Title: Metabolite levels in human keratinocyte lines stimulated with TNF-alpha, IL-17A, IFN-gamma or TNF-alpha plus IL-17A (positive-mode LC-MS)

Three human keratinocyte lines, BS4, HAHA and PAK, were left untreated or stimulated with IFN-gamma, IL-17A, TNF-alpha, or TNF-alpha and IL-17A together. These cytokines drive inflammation in psoriatic skin, where IL-17A and TNF-alpha act together on keratinocytes to amplify inflammatory and antimicrobial responses. Small molecules from the cells were measured by reversed-phase LC-MS in positive ion mode. The three lines serve as the replicates of each condition, so the spread within a condition includes differences between lines.

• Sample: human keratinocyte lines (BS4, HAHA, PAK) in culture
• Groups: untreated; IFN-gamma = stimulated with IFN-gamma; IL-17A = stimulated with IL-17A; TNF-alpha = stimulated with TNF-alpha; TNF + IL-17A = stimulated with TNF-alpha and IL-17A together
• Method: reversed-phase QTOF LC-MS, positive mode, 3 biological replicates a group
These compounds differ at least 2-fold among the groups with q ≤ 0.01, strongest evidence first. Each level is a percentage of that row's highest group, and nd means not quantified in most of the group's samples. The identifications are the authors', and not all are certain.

• 5'-Deoxyadenosine [untreated = 10, IFN-gamma = 100, IL-17A = 6, TNF-alpha = 10, TNF + IL-17A = 6]
• N-Acetylglutamic acid [untreated = 26, IFN-gamma = 100, IL-17A = 25, TNF-alpha = 27, TNF + IL-17A = 29]
• Glycerophosphocholine [untreated = 100, IFN-gamma = 14, IL-17A = 23, TNF-alpha = 17, TNF + IL-17A = 20]
• UDP-N-acetylgalactosamine [untreated = 72, IFN-gamma = 17, IL-17A = 100, TNF-alpha = 94, TNF + IL-17A = 92]
• Putrescine [untreated = 25, IFN-gamma = 30, IL-17A = 61, TNF-alpha = 29, TNF + IL-17A = 100]

5'-Deoxyadenosine is highest after IFN-gamma, consistent with induction of viperin (RSAD2), an interferon-stimulated radical SAM enzyme that releases 5'-deoxyadenosine, and N-acetylglutamic acid also peaks with IFN-gamma. Putrescine is highest with combined TNF-alpha and IL-17A and intermediate with IL-17A alone, while glycerophosphocholine is highest in untreated cells.